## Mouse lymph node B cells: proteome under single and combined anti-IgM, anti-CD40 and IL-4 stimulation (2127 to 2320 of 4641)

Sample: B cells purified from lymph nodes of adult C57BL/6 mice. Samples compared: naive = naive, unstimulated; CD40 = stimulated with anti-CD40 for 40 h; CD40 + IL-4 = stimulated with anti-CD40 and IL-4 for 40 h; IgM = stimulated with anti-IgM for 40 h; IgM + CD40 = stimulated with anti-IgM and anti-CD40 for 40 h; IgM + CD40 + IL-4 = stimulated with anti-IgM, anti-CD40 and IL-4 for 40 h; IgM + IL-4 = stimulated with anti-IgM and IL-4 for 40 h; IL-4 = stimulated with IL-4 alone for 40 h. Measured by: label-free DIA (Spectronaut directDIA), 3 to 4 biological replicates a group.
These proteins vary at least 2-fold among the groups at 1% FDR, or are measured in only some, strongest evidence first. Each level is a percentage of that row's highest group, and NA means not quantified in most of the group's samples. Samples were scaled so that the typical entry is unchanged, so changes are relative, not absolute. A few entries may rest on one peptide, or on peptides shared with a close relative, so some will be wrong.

Gene,Description,naive,CD40,CD40 + IL-4,IgM,IgM + CD40,IgM + CD40 + IL-4,IgM + IL-4,IL-4
Fcho2,F-BAR domain only protein 2,100,16,64,34,9,39,74,99
Wls,Protein wntless homolog,30,79,26,100,65,31,19,27
Calm1/Calm2/Calm3,Calmodulin-1,21,17,44,100,100,62,42,39
Stau1,Double-stranded RNA-binding protein Staufen homolog 1,32,57,90,69,95,98,100,68
Apex1,DNA repair nuclease/redox regulator APEX1,100,83,47,51,53,45,40,59
mt-Nd2,NADH-ubiquinone oxidoreductase chain 2,62,100,28,68,59,41,29,37
Ssr2,Translocon-associated protein subunit beta,10,66,100,73,59,44,89,NA
Cep57,Centrosomal protein of 57 kDa,50,100,47,65,51,16,18,41
Golim4,Golgi integral membrane protein 4,NA,13,40,11,13,33,77,100
Gstt2,Glutathione S-transferase theta-2,56,47,77,28,35,100,85,38
Rrp15,RRP15-like protein,30,53,68,86,100,84,66,45
Npc1,NPC intracellular cholesterol transporter 1,100,51,34,31,21,29,28,49
Pkm,Pyruvate kinase PKM,28,38,57,67,100,99,86,31
Hmgn3,High mobility group nucleosome-binding domain-containing protein 3,28,49,100,46,48,64,78,94
Prkag1,5'-AMP-activated protein kinase subunit gamma-1,100,89,46,56,47,36,36,62
Tefm,"Transcription elongation factor, mitochondrial",35,70,55,73,100,77,61,26
Hmgn5,High mobility group nucleosome-binding domain-containing protein 5,62,100,36,43,41,34,37,61
Rrp7a,Ribosomal RNA-processing protein 7 homolog A,42,53,99,72,94,100,91,62
Chrna4,Neuronal acetylcholine receptor subunit alpha-4,NA,100,61,79,78,84,65,15
Terf2ip,Telomeric repeat-binding factor 2-interacting protein 1,100,75,62,39,41,43,51,78
Phf20,PHD finger protein 20,13,NA,85,NA,NA,54,61,100
Q80X32,UPF0461 protein C5orf24 homolog,100,81,61,33,31,33,59,91
Pak4,Serine/threonine-protein kinase PAK 4,8,13,51,NA,NA,54,100,62
Capns1,Calpain small subunit 1,100,53,26,32,23,23,30,44
Eef1e1,Eukaryotic translation elongation factor 1 epsilon-1,32,56,97,65,90,100,98,71
Hmbox1,Homeobox-containing protein 1,11,49,88,88,66,69,78,100
Rab19,Ras-related protein Rab-19,65,76,60,32,22,27,41,100
Rgs10,Regulator of G-protein signaling 10,26,62,26,100,64,51,77,42
Bltp3b,Bridge-like lipid transfer protein family member 3B,91,45,94,27,37,58,87,100
Q99KU6,Bombesin receptor-activated protein C6orf89 homolog,NA,NA,100,5,10,61,82,88
Fam193b,Protein FAM193B,11,67,90,44,39,51,71,100
Arf2,ADP-ribosylation factor 2,29,100,16,29,26,11,11,20
Arhgap19,Rho GTPase-activating protein 19,NA,6,75,91,77,100,65,21
Igkv5-48,Immunoglobulin kappa variable 5-48,60,74,71,52,36,26,39,100
Carnmt1,Carnosine N-methyltransferase,37,48,77,71,82,97,100,62
Yaf2,YY1-associated factor 2,19,41,81,55,79,99,100,68
Pdcd7,Programmed cell death protein 7,94,64,94,20,25,70,100,90
Dhodh,"Dihydroorotate dehydrogenase (quinone), mitochondrial",27,40,89,56,65,88,100,44
Klhl14,Kelch-like protein 14,100,48,NA,26,15,NA,NA,29
Dapk3,Death-associated protein kinase 3,100,57,29,24,28,18,22,36
Fbxo22,F-box only protein 22,100,28,26,33,38,33,32,23
Hspd1,"60 kDa heat shock protein, mitochondrial",41,52,68,90,100,99,72,38
Swap70,Switch-associated protein 70,50,100,73,83,77,46,47,63
Ncoa1,Nuclear receptor coactivator 1,100,77,17,65,55,19,11,16
Kdm6b,Lysine-specific demethylase 6B,NA,NA,8,19,21,93,100,6
Srbd1,S1 RNA-binding domain-containing protein 1,100,34,29,37,31,29,27,29
Fhod1,FH1/FH2 domain-containing protein 1,100,74,48,51,38,35,46,72
Mars1,"Methionine--tRNA ligase, cytoplasmic",41,55,83,84,94,100,88,61
Txndc16,Thioredoxin domain-containing protein 16,15,34,86,64,100,50,92,71
Pip4p1,"Type 1 phosphatidylinositol 4,5-bisphosphate 4-phosphatase",100,82,68,38,33,38,46,82
Rpap3,RNA polymerase II-associated protein 3,44,72,82,95,100,93,88,63
Suz12,Polycomb protein Suz12,43,50,82,91,100,89,78,45
Gnb2,Guanine nucleotide-binding protein G(I)/G(S)/G(T) subunit beta-2,85,100,45,68,54,42,37,63
Ankle2,Ankyrin repeat and LEM domain-containing protein 2,38,80,58,100,95,69,48,46
Foxn2,E9Q7Forkhead box N2,NA,100,17,38,NA,27,25,26
Sdad1,Protein SDA1 homolog,37,66,90,83,100,92,86,70
Tmsb4x,Thymosin beta-4,91,40,17,65,100,21,12,24
Rfc2,Replication factor C subunit 2,44,53,90,99,100,95,97,56
Selenof,Selenoprotein F,100,60,41,42,40,34,33,59
Msh3,DNA mismatch repair protein Msh3,100,63,45,51,61,48,53,22
Hdac4,Histone deacetylase 4,87,18,79,24,23,48,61,100
Efhd2,EF-hand domain-containing protein D2,37,57,73,72,65,100,94,71
Mtrfr,Mitochondrial translation release factor in rescue,100,29,75,19,34,46,75,62
Nsun2,RNA cytosine C(5)-methyltransferase NSUN2,36,53,63,80,100,99,78,43
Nub1,NEDD8 ultimate buster 1,39,48,65,61,65,100,91,72
Snap23,Synaptosomal-associated protein 23,33,55,63,42,43,34,37,100
Rpl23,Large ribosomal subunit protein uL14,40,62,84,89,95,100,97,74
Tspan14,Tetraspanin-14,66,100,36,84,65,22,27,60
Fas,Tumor necrosis factor receptor superfamily member 6,NA,23,100,NA,27,21,12,9
Phip,PH-interacting protein,49,53,100,44,52,63,57,71
Irf5,Interferon regulatory factor 5,62,100,47,85,91,51,43,52
Nsmce1,Non-structural maintenance of chromosomes element 1 homolog,100,9,11,8,70,26,10,9
Znf106,Zinc finger protein 106,28,52,76,57,80,100,91,64
Pold4,DNA polymerase delta subunit 4,100,69,33,48,28,26,29,66
Oxct1,"Succinyl-CoA:3-ketoacid coenzyme A transferase 1, mitochondrial",37,45,70,89,79,83,100,74
Sppl2a,Signal peptide peptidase-like 2A,25,100,76,98,82,71,66,76
Pld3,5'-3' exonuclease PLD3,24,46,37,100,55,61,67,60
Dck,Deoxycytidine kinase,52,28,61,90,100,91,84,36
Canx,Calnexin,37,84,100,85,83,92,91,95
Atxn2l,Ataxin-2-like protein,42,68,89,80,86,100,96,77
Taf15,"Q8TAF15 RNA polymerase II, TATA box binding protein (TBP)-associated factor",59,100,38,80,72,55,43,49
Ube2o,(E3-independent) E2 ubiquitin-conjugating enzyme UBE2O,41,60,86,87,95,100,97,64
Elp6,Elongator complex protein 6,37,60,72,100,96,93,78,40
Timm50,Mitochondrial import inner membrane translocase subunit TIM50,43,68,72,96,98,100,87,60
Rpl21,Large ribosomal subunit protein eL21,36,57,79,97,93,100,90,69
Ccnl1,Cyclin-L1,41,23,73,29,30,40,67,100
Hnrnpul2,Heterogeneous nuclear ribonucleoprotein U-like protein 2,99,100,51,60,49,46,46,84
P04940,Ig kappa chain V-VI region NQ2-17.4.1,100,98,83,71,51,22,38,85
Pgam1,Phosphoglycerate mutase 1,34,34,63,68,100,97,96,31
Hsd11b1,11-beta-hydroxysteroid dehydrogenase 1,100,43,18,47,15,13,19,36
Chkb,Choline/ethanolamine kinase,100,57,27,40,39,28,30,39
Ppp1r11,E3 ubiquitin-protein ligase PPP1R11,100,62,40,34,31,36,43,62
Tle4,Transducin-like enhancer protein 4,10,14,51,23,15,34,49,100
Usb1,U6 snRNA phosphodiesterase 1,100,37,20,24,15,16,17,36
Rpl5,Large ribosomal subunit protein uL18,42,60,78,97,100,97,85,67
Ccdc127,Coiled-coil domain-containing protein 127,100,41,30,22,22,29,26,46
Mllt3,Protein AF-9,22,37,56,48,40,78,100,67
Kdelr1,ER lumen protein-retaining receptor 1,45,100,13,32,29,42,NA,17
Ifrd2,Interferon-related developmental regulator 2,33,40,65,61,100,98,99,50
Smyd2,N-lysine methyltransferase SMYD2,NA,NA,66,NA,27,73,100,7
Pdia6,Protein disulfide-isomerase A6,43,56,79,65,67,99,100,74
Lancl1,Glutathione S-transferase LANCL1,100,72,48,47,39,39,44,70
Eif3m,Eukaryotic translation initiation factor 3 subunit M,40,54,55,87,100,80,61,43
Dap,Death-associated protein 1,85,100,24,19,13,19,11,19
Peds1,Plasmanylethanolamine desaturase 1,27,24,80,80,83,100,84,44
Sema7a,Semaphorin-7A,NA,58,100,NA,73,37,8,NA
Septin1,Septin-1,100,84,38,95,86,61,49,59
Kmt2e,Inactive histone-lysine N-methyltransferase 2E,100,15,18,NA,NA,14,16,52
Rnf115,E3 ubiquitin-protein ligase RNF115,25,29,87,76,84,95,100,81
Mndal,Myeloid cell nuclear differentiation antigen-like protein,100,94,40,54,49,44,38,58
Tapbp,Tapasin,66,59,92,33,49,59,61,100
H2az1/H2az2,Histone H2A.Z,96,100,46,61,48,43,37,63
Znhit2,Zinc finger HIT domain-containing protein 2,19,50,69,72,94,95,100,43
Wdr43,WD repeat-containing protein 43,39,54,82,80,100,94,74,48
Cep43,Centrosomal protein 43,36,62,44,100,72,58,62,48
Mrps24,Small ribosomal subunit protein uS3m,34,54,69,94,100,83,74,48
Ube2d1,Ubiquitin-conjugating enzyme E2 D1,100,31,17,12,NA,12,31,37
Creb1,Cyclic AMP-responsive element-binding protein 1,100,85,47,39,44,40,39,50
Cox15,Heme A synthase COX15,25,51,86,87,100,95,77,55
Mlkl,Mixed lineage kinase domain-like protein,NA,NA,100,23,56,97,71,12
Rpl24,Large ribosomal subunit protein eL24,41,50,68,96,100,88,79,56
Vezf1,Q5Vascular endothelial zinc finger 1,92,87,74,45,32,33,46,100
Brd9,Bromodomain-containing protein 9,100,50,41,31,32,32,38,57
Septin11,Septin-11,53,64,45,100,82,77,74,59
Mboat7,Membrane-bound acylglycerophosphatidylinositol O-acyltransferase MBOAT7,100,82,47,45,43,41,44,76
Setd3,Actin-histidine N-methyltransferase,35,52,79,93,98,100,93,56
Samtor,S-adenosylmethionine sensor upstream of mTORC1,NA,22,31,100,62,50,71,33
P01638,Ig kappa chain V-V region L6,66,78,83,46,34,33,43,100
Gng2,Guanine nucleotide-binding protein G(I)/G(S)/G(O) subunit gamma-2,NA,100,17,32,26,21,16,24
Wars2,"Tryptophan--tRNA ligase, mitochondrial",79,54,93,29,26,63,92,100
Mix23,Protein MIX23,37,42,76,68,86,100,87,56
Mrpl17,Large ribosomal subunit protein bL17m,35,52,73,77,100,88,90,57
Pkn1,Serine/threonine-protein kinase N1,100,92,62,61,49,47,55,93
Plekho1,Pleckstrin homology domain-containing family O member 1,55,100,43,61,21,55,38,68
Camkk2,Calcium/calmodulin-dependent protein kinase kinase 2,57,29,44,19,27,46,47,100
Arfip2,Arfaptin-2,20,13,73,74,77,75,100,57
Lsg1,Large subunit GTPase 1 homolog,39,56,88,87,99,100,88,58
Mrpl3,Large ribosomal subunit protein uL3m,30,57,92,85,100,96,93,67
Ehd4,EH domain-containing protein 4,100,88,45,73,62,56,58,59
Uqcc2,Ubiquinol-cytochrome c reductase complex assembly factor 2,27,52,89,100,94,83,91,48
Lag3,Lymphocyte activation gene 3 protein,37,46,44,87,88,100,100,42
Hgfac,Hepatocyte growth factor activator serine protease,59,100,11,NA,NA,NA,NA,NA
Nol6,Nucleolar protein 6,42,56,88,79,100,95,94,56
Txn2,"Thioredoxin, mitochondrial",27,56,42,100,100,74,60,31
Ipo13,Importin-13,100,54,61,20,31,47,51,55
Znf728,Zinc finger protein 728,16,26,83,18,15,37,75,100
Abcg1,ATP-binding cassette sub-family G member 1,100,NA,22,NA,NA,NA,20,18
Cct3,T-complex protein 1 subunit gamma,40,59,68,90,100,93,78,53
Prmt5,Protein arginine N-methyltransferase 5,23,57,63,93,100,78,63,38
Ktn1,Kinectin,28,44,68,100,90,96,93,46
Wdr90,WD repeat-containing protein 90,35,38,54,97,95,100,97,30
Btk,Tyrosine-protein kinase BTK,100,95,46,56,43,34,40,81
Mbd2,Methyl-CpG-binding domain protein 2,100,70,46,53,44,42,40,58
Tyw1,S-adenosyl-L-methionine-dependent tRNA 4-demethylwyosine synthase TYW1,25,50,78,100,97,96,93,51
Isoc1,Isochorismatase domain-containing protein 1,100,77,51,46,45,37,41,53
Bicd2,Protein bicaudal D homolog 2,26,46,57,88,100,78,75,40
Armc6,Armadillo repeat-containing protein 6,30,24,89,57,77,100,97,60
Tcf4,Transcription factor 4,NA,42,34,100,61,33,36,20
Mettl5,rRNA N(6)-adenosine-methyltransferase METTL5,NA,13,72,28,100,95,93,44
Alas1,"5-aminolevulinate synthase, non-specific, mitochondrial",NA,NA,34,9,75,100,57,8
Igtp,Immunity-related GTPase family M protein 3,28,33,100,20,75,59,57,64
Sp3,Transcription factor Sp3,88,75,70,41,35,47,60,100
Scimp,SLP adapter and CSK-interacting membrane protein,85,81,49,12,11,NA,14,100
Ndufa1,NADH dehydrogenase [ubiquinone] 1 alpha subcomplex subunit 1,100,56,33,50,44,32,27,40
Nt5dc3,5'-nucleotidase domain-containing protein 3,20,70,57,100,85,81,97,61
Nfic,Nuclear factor 1 C-type,100,80,45,30,9,31,31,83
Malt1,Mucosa-associated lymphoid tissue lymphoma translocation protein 1 homolog,100,62,77,40,49,66,64,100
Las1l,Ribosomal biogenesis protein LAS1L,42,55,68,86,100,85,77,51
Efl1,Elongation factor-like GTPase 1,39,41,100,41,56,70,64,47
Sh3bgrl3,SH3 domain-binding glutamic acid-rich-like protein 3,100,82,25,60,48,38,30,53
Taf3,Transcription initiation factor TFIID subunit 3,100,41,53,15,17,34,34,56
Pkp1,Plakophilin-1,100,15,47,NA,7,6,3,10
Dsp,Desmoplakin,100,47,63,7,13,18,8,56
Patj,InaD-like protein,6,NA,8,18,20,18,27,100
Sel1l,Protein sel-1 homolog 1,33,40,86,57,53,68,74,100
Usp1,Ubiquitin carboxyl-terminal hydrolase 1,NA,37,70,78,100,80,88,22
Tex264,Testis-expressed protein 264 homolog,62,48,94,44,27,53,64,100
Usp10,Ubiquitin carboxyl-terminal hydrolase 10,41,56,78,90,98,100,90,52
Znf281,Zinc finger protein 281,13,13,93,42,79,95,100,38
Gtpbp3,"5-taurinomethyluridine-[tRNA] synthase subunit GTPB3, mitochondrial",100,33,35,21,23,21,22,41
Cbfa2t2,Protein CBFA2T2,NA,20,63,14,13,56,100,34
Cntrl,Centriolin,100,63,44,41,35,27,32,60
Ncoa7,Nuclear receptor coactivator 7,21,16,24,89,100,80,71,23
Elovl5,Very long chain fatty acid elongase 5,26,25,68,59,100,97,76,23
Ulk3,Serine/threonine-protein kinase ULK3,100,56,36,25,36,26,23,35
Erap1,Endoplasmic reticulum aminopeptidase 1,41,58,80,82,92,100,83,62
Ddx3x,ATP-dependent RNA helicase DDX3X,43,55,72,89,100,90,89,56
Psrc1,Proline/serine-rich coiled-coil protein 1,NA,NA,100,NA,NA,99,61,13
Kif21b,Kinesin-like protein KIF21B,100,36,17,17,25,18,15,27
Ddx18,ATP-dependent RNA helicase DDX18,42,64,87,77,97,100,81,55
Prcp,Lysosomal Pro-X carboxypeptidase,63,100,25,64,68,37,42,41
Alox5ap,Arachidonate 5-lipoxygenase-activating protein,90,47,87,NA,NA,11,NA,100
Nme1,Nucleoside diphosphate kinase A,38,68,91,81,89,100,98,80
Pnp,Purine nucleoside phosphorylase,100,66,45,51,51,43,43,61